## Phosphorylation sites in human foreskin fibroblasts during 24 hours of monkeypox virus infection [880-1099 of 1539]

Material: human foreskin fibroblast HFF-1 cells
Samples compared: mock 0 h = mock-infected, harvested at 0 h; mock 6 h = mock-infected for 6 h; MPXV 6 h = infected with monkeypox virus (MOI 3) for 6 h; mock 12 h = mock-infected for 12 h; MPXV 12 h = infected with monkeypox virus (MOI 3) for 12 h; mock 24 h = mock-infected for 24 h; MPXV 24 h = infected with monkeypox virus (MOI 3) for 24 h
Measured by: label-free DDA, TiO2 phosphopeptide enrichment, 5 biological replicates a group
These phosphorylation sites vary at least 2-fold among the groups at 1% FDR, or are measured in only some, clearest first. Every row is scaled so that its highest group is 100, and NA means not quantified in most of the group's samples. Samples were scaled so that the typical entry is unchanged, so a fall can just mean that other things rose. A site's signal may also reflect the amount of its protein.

Symbol,Site,Accession,Protein,mock 0 h,mock 6 h,MPXV 6 h,mock 12 h,MPXV 12 h,mock 24 h,MPXV 24 h
SQSTM1,T269,Q13501,Sequestosome-1,37,43,93,55,100,54,69
SPEN,S623,Q96T58,Msx2-interacting protein,41,NA,100,NA,95,NA,65
MARCKS,S163 and/or S167,P29966,Myristoylated alanine-rich C-kinase substrate,55,73,46,83,49,100,66
ARHGEF12,S1288,Q9NZN5,Rho guanine nucleotide exchange factor 12,56,57,72,48,87,47,100
MAPRE2,S219,Q15555,Microtubule-associated protein RP/EB family member 2,74,96,51,100,50,89,62
GTF3C2,S167,Q8WUA4,General transcription factor 3C polypeptide 2,90,100,84,96,62,100,44
SRRM2,S912,Q9UQ35,Serine/arginine repetitive matrix protein 2,65,75,87,47,57,100,31
TRIO,S2455,O75962,Triple functional domain protein,69,55,100,64,73,26,29
RAD18,S471,Q9NS91,E3 ubiquitin-protein ligase RAD18,49,74,70,78,77,76,100
WIZ,S1012,O95785,Protein Wiz,63,69,100,60,68,48,42
SMC3,S1067,Q9UQE7,Structural maintenance of chromosomes protein 3,35,43,48,44,59,56,100
NFATC4,S213 and/or S217,Q14934,"Nuclear factor of activated T-cells, cytoplasmic 4",100,64,77,55,44,30,NA
GTF2F1,T389,P35269,General transcription factor IIF subunit 1,52,42,26,46,52,100,72
ARGLU1,S56 and/or S58 and/or S60,Q9NWB6,Arginine and glutamate-rich protein 1,98,100,66,28,53,56,NA
RB1,T252,P06400,Retinoblastoma-associated protein,55,62,100,56,58,41,38
CDC42EP1,S192,Q00587,Cdc42 effector protein 1,100,26,40,39,NA,21,NA
SRRM2,S1318,Q9UQ35,Serine/arginine repetitive matrix protein 2,100,47,68,58,38,32,35
LMO7,S704,Q8WWI1,LIM domain only protein 7,80,100,58,85,49,84,47
TMCO3,S85,Q6UWJ1,Transmembrane and coiled-coil domain-containing protein 3,NA,NA,NA,32,NA,NA,100
DENND1A,S520,Q8TEH3,DENN domain-containing protein 1A,69,44,78,48,100,39,89
ABLIM3,S379,O94929,Actin-binding LIM protein 3,60,100,63,73,29,88,NA
RPS6KA3,S375,P51812,Ribosomal protein S6 kinase alpha-3,18,36,100,20,98,NA,27
C2CD5,S659,Q86YS7,C2 domain-containing protein 5,97,100,87,73,61,56,46
RND3,S14,P61587,Rho-related GTP-binding protein RhoE,NA,37,100,NA,75,33,NA
PAK2,S152,Q13177,Serine/threonine-protein kinase PAK 2,74,70,57,73,64,100,45
CCDC9B,S193,Q6ZUT6,Coiled-coil domain-containing protein 9B,66,77,48,100,56,100,96
GOLGA4,T39,Q13439,Golgin subfamily A member 4,100,74,42,80,NA,66,85
ARHGEF2,S696,Q92974,Rho guanine nucleotide exchange factor 2,56,53,80,50,74,46,100
SGTA,S301,O43765,Small glutamine-rich tetratricopeptide repeat-containing protein alpha,49,37,83,40,76,35,100
BAIAP2L1,S261,Q9UHR4,BAR/IMD domain-containing adapter protein 2-like 1,58,70,50,74,45,62,100
PLEKHA6,S777,Q9Y2H5,Pleckstrin homology domain-containing family A member 6,NA,55,50,62,45,100,32
REPS1,S709,Q96D71,RalBP1-associated Eps domain-containing protein 1,NA,53,84,38,100,40,68
S100A13,S32,Q99584,Protein S100-A13,NA,NA,100,NA,88,NA,43
SRRM2,S1482,Q9UQ35,Serine/arginine repetitive matrix protein 2,100,75,57,31,27,34,35
MKI67,T347 and/or S352,P46013,Proliferation marker protein Ki-67,NA,65,32,76,NA,100,NA
EPRS1,S882,P07814,Bifunctional glutamate/proline--tRNA ligase,100,93,51,97,45,96,36
H1-10,S31,Q92522,Histone H1.10,29,58,66,63,63,100,44
DSTN,S3,P60981,Destrin,68,70,36,88,42,100,49
PRKAR2A,S78 and/or S80,P13861,cAMP-dependent protein kinase type II-alpha regulatory subunit,100,87,32,22,NA,NA,NA
OPTN,S342,Q96CV9,Optineurin,57,47,99,46,100,45,63
STARD10,S284,Q9Y365,START domain-containing protein 10,39,50,37,76,45,58,100
UTP18,S206,Q9Y5J1,U3 small nucleolar RNA-associated protein 18 homolog,97,100,57,59,28,34,29
ETV6,T18 and/or S22,P41212,Transcription factor ETV6,100,71,59,65,65,66,31
PDXDC1,S718,Q6P996,Pyridoxal-dependent decarboxylase domain-containing protein 1,100,75,52,72,42,54,35
ESYT2,T705,A0FGR8,Extended synaptotagmin-2,NA,58,NA,72,NA,52,100
MAP2K2,S23,P36507,Dual specificity mitogen-activated protein kinase kinase 2,57,31,100,38,81,NA,81
EHBP1,S436,Q8NDI1,EH domain-binding protein 1,65,34,100,39,50,37,37
DNAJC6,S654,O75061,Auxilin,67,58,70,47,82,36,100
CHERP,S815 and/or S817,Q8IWX8,Calcium homeostasis endoplasmic reticulum protein,100,93,52,54,33,52,NA
SCARF2,S687,Q96GP6,Scavenger receptor class F member 2,76,100,41,95,59,90,72
ARMC12,Y29 and/or Y32,Q5T9G4,Armadillo repeat-containing protein 12,NA,NA,NA,94,NA,100,53
TRIO,S2459,O75962,Triple functional domain protein,72,55,100,64,73,28,29
MARCKS,T143,P29966,Myristoylated alanine-rich C-kinase substrate,45,92,50,100,65,64,87
MAP1B,S1625,P46821,Microtubule-associated protein 1B,100,NA,25,10,NA,NA,NA
PRKAB1,S108,Q9Y478,5'-AMP-activated protein kinase subunit beta-1,100,37,50,46,NA,NA,NA
PTCH1,S277,Q13635,Protein patched homolog 1,49,31,NA,27,100,NA,33
DBNL,S232,Q9UJU6,Drebrin-like protein,45,69,57,82,59,100,91
RSRC2,S30,Q7L4I2,Arginine/serine-rich coiled-coil protein 2,34,34,35,49,45,38,100
DYRK1A,S758,Q13627,Dual specificity tyrosine-phosphorylation-regulated kinase 1A,32,33,86,91,97,100,94
METTL3,S50,Q86U44,N(6)-adenosine-methyltransferase catalytic subunit METTL3,68,66,44,80,42,100,47
FILIP1L,T986,Q4L180,Filamin A-interacting protein 1-like,100,86,38,100,71,84,50
BCL7C,T118,Q8WUZ0,B-cell CLL/lymphoma 7 protein family member C,77,86,47,83,33,100,44
AHNAK,S220,Q09666,Neuroblast differentiation-associated protein AHNAK,58,93,45,83,40,100,50
UTP18,S210,Q9Y5J1,U3 small nucleolar RNA-associated protein 18 homolog,97,100,57,59,43,47,29
VIM,T436,P08670,Vimentin,26,32,42,45,58,NA,100
CBX8,S191,Q9HC52,Chromobox protein homolog 8,27,100,35,NA,49,80,74
PRRC2C,T2682,Q9Y520,Protein PRRC2C,37,69,NA,100,NA,81,58
PRRC2C,S1242,Q9Y520,Protein PRRC2C,98,100,91,50,36,39,26
GLI2,S824,P10070,Zinc finger protein GLI2,36,NA,79,NA,100,NA,NA
SRRM2,S1101,Q9UQ35,Serine/arginine repetitive matrix protein 2,59,38,31,30,90,100,94
EFS,S301,O43281,Embryonal Fyn-associated substrate,NA,NA,41,NA,97,NA,100
COBLL1,T260,Q53SF7,Cordon-bleu protein-like 1,79,93,NA,77,44,100,85
SRRM2,S914,Q9UQ35,Serine/arginine repetitive matrix protein 2,NA,100,NA,72,66,64,30
DLC1,S526,Q96QB1,Rho GTPase-activating protein 7,100,41,85,72,75,66,29
NOLC1,T607 and/or T610,Q14978,Nucleolar and coiled-body phosphoprotein 1,NA,80,36,92,NA,100,NA
RAB3IL1,S168,Q8TBN0,Guanine nucleotide exchange factor for Rab-3A,31,41,41,34,81,52,100
SORBS3,S545,O60504,Vinexin,33,39,42,41,68,65,100
PALLD,T751,Q8WX93,Palladin,100,63,NA,99,44,81,44
LSM14A,S183,Q8ND56,Protein LSM14 homolog A,50,56,95,46,93,53,100
GOLGA4,S78,Q13439,Golgin subfamily A member 4,42,91,58,100,75,65,96
MAP4,S636,P27816,Microtubule-associated protein 4,48,46,100,80,83,91,77
SHROOM3,S439,Q8TF72,Protein Shroom3,92,90,82,100,72,54,42
SF3B2,S309,Q13435,Splicing factor 3B subunit 2,69,53,68,52,100,90,40
KCNN2,S567,Q9H2S1,Small conductance calcium-activated potassium channel protein 2,41,38,100,45,63,47,NA
MICALL1,S612,Q8N3F8,MICAL-like protein 1,100,70,38,80,49,81,70
PTPN14,S463,Q15678,Tyrosine-protein phosphatase non-receptor type 14,81,88,32,100,37,59,36
UTP18,S205,Q9Y5J1,U3 small nucleolar RNA-associated protein 18 homolog,100,91,72,40,NA,33,NA
CDC42EP3,S100,Q9UKI2,Cdc42 effector protein 3,45,26,100,NA,33,NA,NA
DVL3,S125,Q92997,Segment polarity protein dishevelled homolog DVL-3,57,60,63,72,100,85,38
TNS1,S1485,Q9HBL0,Tensin-1,84,85,90,100,70,96,46
PDLIM2,S266,Q96JY6,PDZ and LIM domain protein 2,NA,NA,33,NA,53,NA,100
BCL9L,S987,Q86UU0,B-cell CLL/lymphoma 9-like protein,94,73,100,71,30,35,NA
ASPH,S29,Q12797,Aspartyl/asparaginyl beta-hydroxylase,27,55,48,100,NA,NA,NA
SCARF2,S651,Q96GP6,Scavenger receptor class F member 2,100,57,53,49,33,43,NA
EPB41L3,S88,Q9Y2J2,Band 4.1-like protein 3,100,76,72,78,55,68,47
ATXN2L,S335,Q8WWM7,Ataxin-2-like protein,100,84,53,60,45,48,44
RBM12B,S278 and/or S280,Q8IXT5,RNA-binding protein 12B,100,28,NA,29,48,NA,NA
BAP1,T517,Q92560,Ubiquitin carboxyl-terminal hydrolase BAP1,41,52,NA,75,30,100,42
ZFR,S1054,Q96KR1,Zinc finger RNA-binding protein,86,47,100,39,89,54,40
TP53BP1,S1216,Q12888,TP53-binding protein 1,62,67,57,71,100,98,33
GIGYF2,S26,Q6Y7W6,GRB10-interacting GYF protein 2,83,61,100,71,74,35,51
HIVEP2,S1085,P31629,Transcription factor HIVEP2,65,66,100,52,80,43,NA
FOXK1,S472,P85037,Forkhead box protein K1,100,83,54,87,48,96,45
RIPOR2,S21,Q9Y4F9,Rho family-interacting cell polarization regulator 2,100,80,67,96,69,88,43
ENSA/ARPP19,S67,O43768,Alpha-endosulfine,54,64,31,71,39,100,55
CDC42EP4,S138,Q9H3Q1,Cdc42 effector protein 4,37,44,46,48,71,59,100
UBE2O,S896,Q9C0C9,(E3-independent) E2 ubiquitin-conjugating enzyme,50,77,64,30,82,78,100
SRPK2,S497,P78362,SRSF protein kinase 2,41,NA,NA,NA,NA,NA,100
PRKDC,S3205,P78527,DNA-dependent protein kinase catalytic subunit,36,63,39,64,60,70,100
AKAP12,S286,Q02952,A-kinase anchor protein 12,NA,41,67,NA,69,NA,100
SCARF2,S653,Q96GP6,Scavenger receptor class F member 2,100,57,47,49,33,43,NA
TANC2,S22,Q9HCD6,Protein TANC2,39,34,100,NA,75,NA,NA
FOSL2,S320,P15408,Fos-related antigen 2,100,73,87,61,66,NA,44
PRKD1,S205,Q15139,Serine/threonine-protein kinase D1,94,65,100,67,73,50,39
SPTBN1,T2320,Q01082,"Spectrin beta chain, non-erythrocytic 1",100,94,42,71,35,79,67
PDS5B,S1162,Q9NTI5,Sister chromatid cohesion protein PDS5 homolog B,61,61,47,70,60,83,100
AKAP12,S554,Q02952,A-kinase anchor protein 12,50,44,59,43,71,46,100
REPS1,S475,Q96D71,RalBP1-associated Eps domain-containing protein 1,100,NA,67,34,64,38,NA
SHROOM3,S913,Q8TF72,Protein Shroom3,79,38,100,26,NA,NA,NA
MICALL2,S712,Q8IY33,MICAL-like protein 2,81,77,83,47,100,37,65
SLTM,S551,Q9NWH9,SAFB-like transcription modulator,51,58,37,58,75,75,100
KCTD12,S187,Q96CX2,BTB/POZ domain-containing protein KCTD12,44,35,NA,NA,65,NA,100
LIMCH1,S226,Q9UPQ0,LIM and calponin homology domains-containing protein 1,34,29,40,37,57,56,100
USP36,S618,Q9P275,Ubiquitin carboxyl-terminal hydrolase 36,28,NA,NA,NA,62,28,100
ACIN1,S478,Q9UKV3,Apoptotic chromatin condensation inducer in the nucleus,31,80,73,76,100,83,94
TUBA1B/TUBA3E/TUBA1A/…,S48,P68363,Tubulin alpha-1B chain,79,50,56,85,55,100,45
SNTB1,S87,Q13884,Beta-1-syntrophin,NA,46,78,55,100,71,NA
SRRM2,S1483,Q9UQ35,Serine/arginine repetitive matrix protein 2,100,75,57,32,33,34,35
PML,S530,P29590,Protein PML,100,36,85,55,NA,29,NA
WDR20,S347 and/or S350 and/or S353,Q8TBZ3,WD repeat-containing protein 20,100,75,96,52,53,39,40
POLA2,T130,Q14181,DNA polymerase alpha subunit B,41,100,79,97,NA,99,NA
PEX1,S1211,O43933,Peroxisomal ATPase PEX1,68,51,74,66,85,36,100
FRMD6,S426,Q96NE9,FERM domain-containing protein 6,54,30,100,39,50,60,33
CFL1,S3,P23528,Cofilin-1,56,61,29,65,38,100,39
MAP1A,S605,P78559,Microtubule-associated protein 1A,38,NA,NA,NA,72,100,73
RPS3,T242,P23396,Small ribosomal subunit protein uS3,NA,NA,39,NA,64,NA,100
CHAF1B,S410,Q13112,Chromatin assembly factor 1 subunit B,46,48,NA,77,85,98,100
MYO9B,S1405,Q13459,Unconventional myosin-IXb,34,NA,100,NA,70,NA,32
WWTR1,S66,Q9GZV5,WW domain-containing transcription regulator protein 1,100,30,NA,NA,NA,NA,NA
LARP7,S300,Q4G0J3,La-related protein 7,NA,35,53,43,60,NA,100
MTFR1L,S103,Q9H019,Mitochondrial fission regulator 1-like,78,72,94,79,57,100,46
ESYT2,S691,A0FGR8,Extended synaptotagmin-2,79,87,100,65,77,57,37
CTNND1,S268,O60716,Catenin delta-1,77,76,70,88,80,100,49
PIKFYVE,S1549,Q9Y2I7,1-phosphatidylinositol 3-phosphate 5-kinase,42,NA,39,NA,78,NA,100
MKI67,S127 and/or S128,P46013,Proliferation marker protein Ki-67,NA,NA,100,NA,90,58,30
PPFIBP1,S794,Q86W92,Liprin-beta-1,57,43,92,50,100,48,62
CCDC86,S66,Q9H6F5,Coiled-coil domain-containing protein 86,43,62,37,78,68,100,71
MTMR9,S548,Q96QG7,Myotubularin-related protein 9,55,50,54,58,76,45,100
RSF1,S1310,Q96T23,Remodeling and spacing factor 1,56,50,49,49,53,56,100
FASN,T2204,P49327,Fatty acid synthase,35,NA,73,43,59,NA,100
TRA2A,S14,Q13595,Transformer-2 protein homolog alpha,51,70,37,56,71,69,100
ZFP36L1,S54,Q07352,mRNA decay activator protein ZFP36L1,39,47,78,NA,100,NA,NA
CARMIL1,S1288,Q5VZK9,F-actin-uncapping protein LRRC16A,NA,38,55,NA,47,NA,100
WDR91,S256,A4D1P6,WD repeat-containing protein 91,NA,37,NA,33,33,35,100
ATG9A,S741,Q7Z3C6,Autophagy-related protein 9A,100,86,75,48,40,50,NA
PYGO2,T302,Q9BRQ0,Pygopus homolog 2,27,62,52,47,32,100,NA
SNRK,S569,Q9NRH2,SNF-related serine/threonine-protein kinase,56,47,100,NA,75,NA,55
CHD7,Y1857 and/or T1860,Q9P2D1,Chromodomain-helicase-DNA-binding protein 7,31,80,57,NA,49,87,100
NCKAP5L,S493,Q9HCH0,Nck-associated protein 5-like,100,93,48,89,NA,82,NA
RANBP2/RGPD4,S2276 and/or S2280,P49792,E3 SUMO-protein ligase RanBP2,NA,40,47,60,100,53,95
CEP170,T1055,Q5SW79,Centrosomal protein of 170 kDa,100,45,58,48,52,33,NA
SH3BP4,S279,Q9P0V3,SH3 domain-binding protein 4,50,49,55,61,35,100,31
AFDN,S1172,P55196,Afadin,45,65,NA,62,36,100,NA
EHBP1L1,S310,Q8N3D4,EH domain-binding protein 1-like protein 1,39,55,99,49,100,NA,79
AHNAK,S4516,Q09666,Neuroblast differentiation-associated protein AHNAK,37,63,53,76,59,56,100
HIVEP2,S2297,P31629,Transcription factor HIVEP2,100,65,68,59,70,41,46
SGIP1,S486,Q9BQI5,SH3-containing GRB2-like protein 3-interacting protein 1,100,79,75,95,68,51,42
NRBP2,T409 and/or T411,Q9NSY0,Nuclear receptor-binding protein 2,51,48,64,56,92,81,100
CTNND1,S269,O60716,Catenin delta-1,82,77,84,92,93,100,46
ZYX,S143,Q15942,Zyxin,46,NA,36,NA,NA,NA,100
IRS1,S3,P35568,Insulin receptor substrate 1,71,86,76,97,43,100,NA
FAM171A1,S855,Q5VUB5,Protein FAM171A1,87,72,74,100,79,95,45
PXN,Y88,P49023,Paxillin,56,NA,NA,100,49,81,NA
ADGRA2,S963 and/or S966,Q96PE1,Adhesion G protein-coupled receptor A2,60,47,39,66,61,100,NA
ERC1,S21,Q8IUD2,ELKS/Rab6-interacting/CAST family member 1,95,99,37,100,36,100,55
RIPOR2,S341,Q9Y4F9,Rho family-interacting cell polarization regulator 2,59,93,100,78,80,66,37
SRRM2,T829,Q9UQ35,Serine/arginine repetitive matrix protein 2,NA,NA,32,NA,53,89,100
TLE4,S206 and/or S208,Q04727,Transducin-like enhancer protein 4,86,87,81,88,99,100,41
CDK12,S343 and/or S345,Q9NYV4,Cyclin-dependent kinase 12,100,76,61,60,48,52,37
NCK2,S94,O43639,Cytoplasmic protein NCK2,59,72,40,100,55,75,93
JUND,S255,P17535,Transcription factor JunD,100,43,83,61,NA,31,NA
EEF2K,S18,O00418,Eukaryotic elongation factor 2 kinase,NA,42,61,54,68,NA,100
RRP9,S50,O43818,U3 small nucleolar RNA-interacting protein 2,NA,100,35,NA,NA,NA,NA
PPP1R18,S224,Q6NYC8,Phostensin,43,39,60,42,73,42,100
STK11IP,S387,Q8N1F8,Serine/threonine-protein kinase 11-interacting protein,74,85,54,100,52,74,32
MVP,S873,Q14764,Major vault protein,39,47,47,52,70,45,100
HMOX1,S229,P09601,Heme oxygenase 1,100,50,94,64,49,36,75
GREM1,S44,O60565,Gremlin-1,100,67,59,78,75,55,45
TRA2A,S2,Q13595,Transformer-2 protein homolog alpha,52,71,33,61,76,68,100
TMF1,S72,P82094,TATA element modulatory factor,NA,NA,34,NA,NA,NA,100
GOLGA4,S92,Q13439,Golgin subfamily A member 4,84,72,44,75,69,86,100
HIRIP3,S300 and/or S301,Q9BW71,HIRA-interacting protein 3,91,100,68,80,37,56,38
TNKS1BP1,S893,Q9C0C2,182 kDa tankyrase-1-binding protein,100,84,78,82,66,92,44
GOLGA4,S71,Q13439,Golgin subfamily A member 4,48,79,63,96,80,66,100
ARAF,T181,P10398,Serine/threonine-protein kinase A-Raf,39,40,100,NA,94,NA,73
GJA1,S325,P17302,Gap junction alpha-1 protein,NA,52,60,73,83,100,41
SH3PXD2A,S1056,Q5TCZ1,SH3 and PX domain-containing protein 2A,64,72,93,61,100,67,37
WNK1,S2372,Q9H4A3,Serine/threonine-protein kinase WNK1,43,NA,86,46,73,NA,100
NUFIP2,S629,Q7Z417,FMR1-interacting protein NUFIP2,85,63,88,63,90,43,100
NUMA1,T2000,Q14980,Nuclear mitotic apparatus protein 1,39,84,59,87,53,100,NA
BABAM1,S8,Q9NWV8,BRISC and BRCA1-A complex member 1,46,38,87,63,57,56,100
GOLM2,S374,Q6P4E1,Protein GOLM2,93,91,88,86,100,71,48
ANLN,T194,Q9NQW6,Anillin,NA,72,40,78,NA,100,82
CLINT1,S227,Q14677,Clathrin interactor 1,100,67,70,40,33,39,40
TNS1,S1239,Q9HBL0,Tensin-1,NA,77,79,100,85,40,37
ATRX,S1061,P46100,Transcriptional regulator ATRX,36,NA,48,NA,39,100,NA
BICD2,S574,Q8TD16,Protein bicaudal D homolog 2,39,50,56,64,69,85,100
PHLDB2,S157,Q86SQ0,Pleckstrin homology-like domain family B member 2,100,62,62,51,58,62,39
MPRIP,S891,Q6WCQ1,Myosin phosphatase Rho-interacting protein,36,NA,37,NA,50,NA,100
NAV1,S90,Q8NEY1,Neuron navigator 1,100,56,53,62,49,64,39
STOM,S10,P27105,Stomatin,54,NA,100,43,83,NA,45
AFDN,T1330,P55196,Afadin,63,54,41,100,46,89,67
TNS1,T1277,Q9HBL0,Tensin-1,48,61,36,61,42,100,46
OTUD4,S1023,Q01804,OTU domain-containing protein 4,100,58,54,51,NA,27,NA
NUMBL,S263,Q9Y6R0,Numb-like protein,NA,45,53,NA,69,48,100
RABEP1,S410,Q15276,Rab GTPase-binding effector protein 1,50,61,45,65,72,87,100
DLGAP5,S662,Q15398,Disks large-associated protein 5,NA,61,53,100,56,90,89
MAP7D1,S86,Q3KQU3,MAP7 domain-containing protein 1,42,55,33,69,58,100,71
UHRF1,S91,Q96T88,E3 ubiquitin-protein ligase UHRF1,53,51,74,47,96,66,100
FBXO38,S740,Q6PIJ6,F-box only protein 38,NA,NA,NA,NA,40,NA,100